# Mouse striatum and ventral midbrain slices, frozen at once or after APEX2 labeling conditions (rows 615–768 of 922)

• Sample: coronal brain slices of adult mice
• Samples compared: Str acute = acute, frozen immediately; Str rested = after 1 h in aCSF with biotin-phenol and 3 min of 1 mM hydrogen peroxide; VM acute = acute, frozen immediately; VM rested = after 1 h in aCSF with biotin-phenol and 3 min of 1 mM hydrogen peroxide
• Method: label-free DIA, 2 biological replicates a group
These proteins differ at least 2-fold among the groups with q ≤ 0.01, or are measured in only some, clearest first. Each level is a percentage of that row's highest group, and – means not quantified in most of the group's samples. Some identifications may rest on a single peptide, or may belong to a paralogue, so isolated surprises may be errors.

| gene | accession | protein | Str acute | Str rested | VM acute | VM rested |
| --- | --- | --- | --- | --- | --- | --- |
| Ahcyl1 | Q80SW1 | S-adenosylhomocysteine hydrolase-like protein 1 | 49 | 52 | 97 | 100 |
| Plekhb1 | Q9QYE9 | Pleckstrin homology domain-containing family B member 1 | 35 | 42 | 92 | 100 |
| Zfr | O88532 | Zinc finger RNA-binding protein | 98 | 100 | 47 | 62 |
| Adhfe1 | Q8R0N6 | Hydroxyacid-oxoacid transhydrogenase, mitochondrial | 41 | 52 | 84 | 100 |
| Trmt61a | Q80XC2 | tRNA (adenine(58)-N(1))-methyltransferase catalytic subunit TRMT61A | 100 | 80 | 54 | 40 |
| Dlgap4 | B1AZP2 | Disks large-associated protein 4 | 96 | 100 | 47 | 56 |
| Cartpt | P56388 | Cocaine- and amphetamine-regulated transcript protein | 47 | 56 | 100 | 88 |
| Lcp1 | Q61233 | Plastin-2 | 52 | 47 | 100 | 92 |
| Adi1 | Q99JT9 | Acireductone dioxygenase | 46 | 42 | 90 | 100 |
| Mgst1 | Q91VS7 | Microsomal glutathione S-transferase 1 | 48 | 53 | 86 | 100 |
| Dapk3 | O54784 | Death-associated protein kinase 3 | 31 | 53 | 86 | 100 |
| Tspyl4 | Q8VD63 | Testis-specific Y-encoded-like protein 4 | 57 | 40 | 100 | 69 |
| Bcas1 | Q80YN3 | Breast carcinoma-amplified sequence 1 homolog | 36 | 43 | 98 | 100 |
| Hdgfl3 | Q9JMG7 | Hepatoma-derived growth factor-related protein 3 | 100 | 80 | 54 | 47 |
| Lpcat4 | Q6NVG1 | Lysophospholipid acyltransferase LPCAT4 | 96 | 100 | 39 | 56 |
| Arhgap27 | A2AB59 | Rho GTPase-activating protein 27 | 48 | 39 | 100 | 38 |
| Cacnb2 | Q8CC27 | Voltage-dependent L-type calcium channel subunit beta-2 | 95 | 100 | 47 | 50 |
| Prkaa2 | Q8BRK8 | 5'-AMP-activated protein kinase catalytic subunit alpha-2 | 100 | 99 | 47 | 48 |
| Otud6b | Q8K2H2 | Deubiquitinase OTUD6B | 88 | 55 | 100 | 38 |
| Rps6ka4 | Q9Z2B9 | Ribosomal protein S6 kinase alpha-4 | 100 | 91 | 42 | 41 |
| Ranbp3 | Q9CT10 | Ran-binding protein 3 | 100 | 62 | 82 | 44 |
| Tspan9 | Q8BJU2 | Tetraspanin-9 | 45 | 65 | 100 | 94 |
| Dbn1 | Q9QXS6 | Drebrin | 100 | 99 | 53 | 49 |
| Ncoa1 | P70365 | Nuclear receptor coactivator 1 | 100 | 64 | 37 | 33 |
| Ca11 | O70354 | Carbonic anhydrase-related protein 11 | 100 | 86 | 37 | 38 |
| Dagla | Q6WQJ1 | Diacylglycerol lipase-alpha | 100 | 97 | 49 | 43 |
| Fabp5 | Q05816 | Fatty acid-binding protein 5 | 50 | 56 | 83 | 100 |
| Elmod1 | Q3V1U8 | ELMO domain-containing protein 1 | 89 | 100 | 49 | 66 |
| Capns1 | O88456 | Calpain small subunit 1 | 50 | 56 | 84 | 100 |
| Enpp2 | Q9R1E6 | Autotaxin | 33 | 35 | 100 | 91 |
| Poldip3 | Q8BG81 | Polymerase delta-interacting protein 3 | 100 | 61 | 45 | 39 |
| Pak5 | Q8C015 | Serine/threonine-protein kinase PAK 5 | 91 | 100 | 42 | 55 |
| Ahcyl2 | Q68FL4 | Putative adenosylhomocysteinase 3 | 49 | 49 | 100 | 95 |
| Mrpl15 | Q9CPR5 | Large ribosomal subunit protein uL15m | 100 | 99 | 42 | 67 |
| Mindy1 | Q76LS9 | Ubiquitin carboxyl-terminal hydrolase MINDY-1 | 55 | 49 | 100 | 87 |
| Sh2d5 | Q8JZW5 | SH2 domain-containing protein 5 | 90 | 100 | 46 | 49 |
| Gyg1 | Q9R062 | Glycogenin-1 | 47 | 46 | 100 | 86 |
| Tmem63a | Q91YT8 | Mechanosensitive cation channel TMEM63A | 51 | 45 | 100 | 96 |
| Xrn2 | Q9DBR1 | 5'-3' exoribonuclease 2 | 100 | 70 | 47 | 40 |
| Scpep1 | Q920A5 | Retinoid-inducible serine carboxypeptidase | 39 | 44 | 96 | 100 |
| Smarcb1 | Q9Z0H3 | SWI/SNF-related matrix-associated actin-dependent regulator of chromatin subfamily B member 1 | 100 | 76 | 41 | 48 |
| Cybc1 | Q3TYS2 | Cytochrome b-245 chaperone 1 | 47 | 56 | 91 | 100 |
| Arpp19 | P56212 | cAMP-regulated phosphoprotein 19 | 100 | 81 | 44 | 40 |
| Nsg2 | P47759 | Neuronal vesicle trafficking-associated protein 2 | 100 | 86 | 39 | 40 |
| Psd2 | Q6P1I6 | PH and SEC7 domain-containing protein 2 | 56 | 46 | 100 | 80 |
| Cst3 | P21460 | Cystatin-C | 100 | 49 | 88 | 52 |
| Sptb | P15508 | Spectrin beta chain, erythrocytic | 87 | 100 | 39 | 54 |
| Cntnap1 | O54991 | Contactin-associated protein 1 | 48 | 54 | 91 | 100 |
| Sfxn3 | Q91V61 | Sideroflexin-3 | 94 | 100 | 50 | 55 |
| Nlgn3 | Q8BYM5 | Neuroligin-3 | 100 | 68 | 63 | 43 |
| Oxt | P35454 | Oxytocin-neurophysin 1 | 44 | 43 | 100 | 99 |
| Tnc | Q80YX1 | Tenascin | 83 | 100 | 40 | 48 |
| Slc27a2 | O35488 | Long-chain fatty acid transport protein 2 | 43 | 45 | 79 | 100 |
| Lama5 | Q61001 | Laminin subunit alpha-5 | 32 | 30 | 98 | 100 |
| Ca2 | P00920 | Carbonic anhydrase 2 | 39 | 45 | 89 | 100 |
| Iqsec3 | Q3TES0 | IQ motif and SEC7 domain-containing protein 3 | 52 | 49 | 100 | 88 |
| Gas2 | P11862 | Growth arrest-specific protein 2 | 40 | 46 | 100 | 96 |
| Hdac2 | P70288 | Histone deacetylase 2 | 100 | 91 | 52 | 48 |
| Coro1a | O89053 | Coronin-1A | 97 | 100 | 49 | 51 |
| Ei24 | Q61070 | Etoposide-induced protein 2.4 | 89 | 100 | 46 | 82 |
| Ak5 | Q920P5 | Adenylate kinase isoenzyme 5 | 100 | 91 | 48 | 48 |
| Dipk1b | Q99ML4 | Divergent protein kinase domain 1B | 42 | 47 | 82 | 100 |
| Efnb3 | O35393 | Ephrin-B3 | 58 | 44 | 100 | 83 |
| Chrm2 | Q9ERZ4 | Muscarinic acetylcholine receptor M2 | 46 | 46 | 92 | 100 |
| Cyfip1 | Q7TMB8 | Cytoplasmic FMR1-interacting protein 1 | 100 | 90 | 31 | 77 |
| Aaas | P58742 | Aladin | 100 | 54 | 47 | 32 |
| Grid2 | Q61625 | Glutamate receptor ionotropic, delta-2 | 90 | 100 | 47 | 41 |
| Cpne5 | Q8JZW4 | Copine-5 | 92 | 100 | 53 | 49 |
| Crabp1 | P62965 | Cellular retinoic acid-binding protein 1 | 100 | 100 | 39 | 48 |
| Pdyn | O35417 | Proenkephalin-B | 46 | 45 | 100 | 90 |
| Myo1d | Q5SYD0 | Unconventional myosin-Id | 39 | 45 | 78 | 100 |
| Dner | Q8JZM4 | Delta and Notch-like epidermal growth factor-related receptor | 48 | 41 | 84 | 100 |
| Ipcef1 | Q5DU31 | Interactor protein for cytohesin exchange factors 1 | 100 | 80 | 41 | 50 |
| Scly | Q9JLI6 | Selenocysteine lyase | 45 | 45 | 99 | 100 |
| Abi2 | P62484 | Abl interactor 2 | 96 | 100 | 48 | 53 |
| Vwa1 | Q8R2Z5 | von Willebrand factor A domain-containing protein 1 | 44 | 47 | 77 | 100 |
| Lifr | P42703 | Leukemia inhibitory factor receptor | 46 | 37 | 100 | 42 |
| Adgrb1 | Q3UHD1 | Adhesion G protein-coupled receptor B1 | 100 | 83 | 58 | 48 |
| Map4 | P27546 | Microtubule-associated protein 4 | 75 | 41 | 100 | 43 |
| Mtss2 | Q6P9S0 | Protein MTSS 2 | 58 | 50 | 100 | 71 |
| Ca10 | P61215 | Carbonic anhydrase-related protein 10 | 98 | 100 | 40 | 58 |
| Traf3 | Q60803 | TNF receptor-associated factor 3 | 36 | 47 | 54 | 100 |
| Hnrnpl | Q8R081 | Heterogeneous nuclear ribonucleoprotein L | 100 | 99 | 46 | 59 |
| Adpgk | Q8VDL4 | ADP-dependent glucokinase | 48 | 50 | 96 | 100 |
| Gas7 | Q60780 | Growth arrest-specific protein 7 | 100 | 93 | 45 | 50 |
| Nfx1 | B1AY10 | Transcriptional repressor NF-X1 | 44 | 38 | 100 | 43 |
| Mxra7 | Q9CZH7 | Matrix-remodeling-associated protein 7 | 37 | 43 | 100 | 90 |
| Sorbs2 | Q3UTJ2 | Sorbin and SH3 domain-containing protein 2 | 44 | 37 | 98 | 100 |
| Supt5h | O55201 | Transcription elongation factor SPT5 | 100 | 72 | 63 | 45 |
| Amt | Q8CFA2 | Aminomethyltransferase, mitochondrial | 51 | 35 | 89 | 100 |
| Rpl24 | Q8BP67 | Large ribosomal subunit protein eL24 | 96 | 100 | 46 | 58 |
| Mtmr12 | Q80TA6 | Myotubularin-related protein 12 | 100 | 99 | 37 | 45 |
| Csmd3 | Q80T79 | CUB and sushi domain-containing protein 3 | 100 | 85 | 38 | 41 |
| Fbll1 | Q80WS3 | RNA 2'-O-methyltransferase FBLL1 | 90 | 100 | 40 | 58 |
| Jpt2 | Q6PGH2 | Jupiter microtubule associated homolog 2 | 49 | 47 | 100 | 83 |
| Cnn2 | Q08093 | Calponin-2 | 50 | 49 | 100 | 83 |
| Slc7a8 | Q9QXW9 | Large neutral amino acids transporter small subunit 2 | 86 | 100 | 47 | 45 |
| Fhl2 | O70433 | Four and a half LIM domains protein 2 | 100 | 100 | 46 | 48 |
| Panx2 | Q6IMP4 | Pannexin-2 | 47 | 46 | 99 | 100 |
| Gch1 | Q05915 | GTP cyclohydrolase 1 | 85 | 100 | 40 | 48 |
| Slc35f1 | Q8BGK5 | Solute carrier family 35 member F1 | 97 | 100 | 49 | 52 |
| Akr1b7 | P21300 | Aldo-keto reductase family 1 member B7 | 37 | 50 | 100 | 88 |
| Cnst | Q8CBC4 | Consortin | 100 | 83 | 49 | 46 |
| Cyp20a1 | Q8BKE6 | Cytochrome P450 20A1 | 42 | 54 | 90 | 100 |
| Ppp1r1a | Q9ERT9 | Protein phosphatase 1 regulatory subunit 1A | 100 | 74 | 65 | 44 |
| Smarca4 | Q3TKT4 | SWI/SNF-related matrix-associated actin-dependent regulator of chromatin subfamily A member 4 | 100 | 85 | 57 | 47 |
| Dock1 | Q8BUR4 | Dedicator of cytokinesis protein 1 | 46 | 49 | 100 | 97 |
| Reep3 | Q99KK1 | Receptor expression-enhancing protein 3 | 47 | 54 | 80 | 100 |
| Cd59a | O55186 | CD59A glycoprotein | 39 | 63 | 84 | 100 |
| Robo2 | Q7TPD3 | Roundabout homolog 2 | 100 | 97 | 47 | 54 |
| Galc | P54818 | Galactocerebrosidase | 47 | 48 | 89 | 100 |
| Nmt2 | O70311 | Glycylpeptide N-tetradecanoyltransferase 2 | 100 | 84 | 60 | 50 |
| Col12a1 | Q60847 | Collagen alpha-1(XII) chain | 46 | 51 | 100 | 87 |
| Msi2 | Q920Q6 | RNA-binding protein Musashi homolog 2 | 48 | 50 | 100 | 86 |
| Penk | P22005 | Proenkephalin-A | 83 | 100 | 55 | 47 |
| Tceal5 | Q8CCT4 | Transcription elongation factor A protein-like 5 | 100 | 77 | 41 | 41 |
| Enho | Q8K1D8 | Adropin | 50 | 45 | 100 | 62 |
| Lancl3 | Q8CD19 | LanC-like protein 3 | 39 | 38 | 95 | 100 |
| Cavin2 | Q63918 | Caveolae-associated protein 2 | 49 | 48 | 88 | 100 |
| Deptor | Q570Y9 | DEP domain-containing mTOR-interacting protein | 100 | 90 | 38 | 51 |
| Pde8a | O88502 | High affinity cAMP-specific and IBMX-insensitive 3',5'-cyclic phosphodiesterase 8A | 41 | 44 | 98 | 100 |
| Sec14l1 | A8Y5H7 | SEC14-like protein 1 | 100 | 82 | 47 | 34 |
| Acad10 | Q8K370 | Acyl-CoA dehydrogenase family member 10 | 48 | 53 | 99 | 100 |
| Stim2 | P83093 | Stromal interaction molecule 2 | 86 | 100 | 38 | 48 |
| Rpl10 | Q6ZWV3 | Large ribosomal subunit protein uL16 | 95 | 100 | 48 | 65 |
| Vcl | Q64727 | Vinculin | 46 | 51 | 87 | 100 |
| Oxr1 | Q4V8B0 | Oxidation resistance protein 1 | 100 | 96 | 49 | 45 |
| Eml1 | Q05BC3 | Echinoderm microtubule-associated protein-like 1 | 44 | 52 | 84 | 100 |
| Tomm70 | Q9CZW5 | Mitochondrial import receptor subunit TOM70 | 94 | 100 | 49 | 56 |
| Gprasp2 | Q8BUY8 | G-protein coupled receptor-associated sorting protein 2 | 54 | 49 | 100 | 82 |
| Cers1 | P27545 | Ceramide synthase 1 | 93 | 100 | 49 | 63 |
| Tbpl1 | P62340 | TATA box-binding protein-like 1 | 100 | 63 | 57 | 41 |
| Fbxl17 | Q9QZN1 | F-box/LRR-repeat protein 17 | 59 | 49 | 100 | 58 |
| R3hdm2 | Q80TM6 | R3H domain-containing protein 2 | 100 | 87 | 67 | 49 |
| Cd9 | P40240 | CD9 antigen | 41 | 63 | 94 | 100 |
| Cacnb1 | Q8R3Z5 | Voltage-dependent L-type calcium channel subunit beta-1 | 100 | 98 | 50 | 50 |
| Fam110b | Q8C739 | Protein FAM110B | 100 | 81 | 55 | 47 |
| Jam3 | Q9D8B7 | Junctional adhesion molecule C | 44 | 56 | 82 | 100 |
| Slc6a1 | P48057 | Sodium- and chloride-dependent GABA transporter 1 | 45 | 45 | 100 | 85 |
| Ablim3 | Q69ZX8 | Actin-binding LIM protein 3 | 87 | 100 | 44 | 60 |
| Thoc1 | Q8R3N6 | THO complex subunit 1 | 90 | 100 | 40 | 56 |
| Islr2 | Q5RKR3 | Immunoglobulin superfamily containing leucine-rich repeat protein 2 | 100 | 88 | 48 | 44 |
| Me2 | Q99KE1 | NAD-dependent malic enzyme, mitochondrial | 100 | 100 | 50 | 49 |
| Fnbp1l | Q8K012 | Formin-binding protein 1-like | 100 | 94 | 48 | 52 |
| Rab31 | Q921E2 | Ras-related protein Rab-31 | 42 | 48 | 73 | 100 |
| Fam234a | Q8C0Z1 | Protein FAM234A | 45 | 55 | 78 | 100 |
| Arhgef10 | Q8C033 | Rho guanine nucleotide exchange factor 10 | 46 | 39 | 95 | 100 |
| Hmgn5 | Q9JL35 | High mobility group nucleosome-binding domain-containing protein 5 | 65 | 43 | 100 | 71 |
| Cacna1b | O55017 | Voltage-dependent N-type calcium channel subunit alpha-1B | 89 | 100 | 48 | 50 |
| Cstf3 | Q99LI7 | Cleavage stimulation factor subunit 3 | 100 | 77 | 64 | 48 |
| Cpne7 | Q0VE82 | Copine-7 | 83 | 100 | 45 | 49 |
| Nudt12 | Q9DCN1 | NAD-capped RNA hydrolase NUDT12 | 52 | 46 | 96 | 100 |
| Bag4 | Q8CI61 | BAG family molecular chaperone regulator 4 | 100 | 83 | 56 | 47 |
| Vps37b | Q8R0J7 | Vacuolar protein sorting-associated protein 37B | 100 | 91 | 53 | 49 |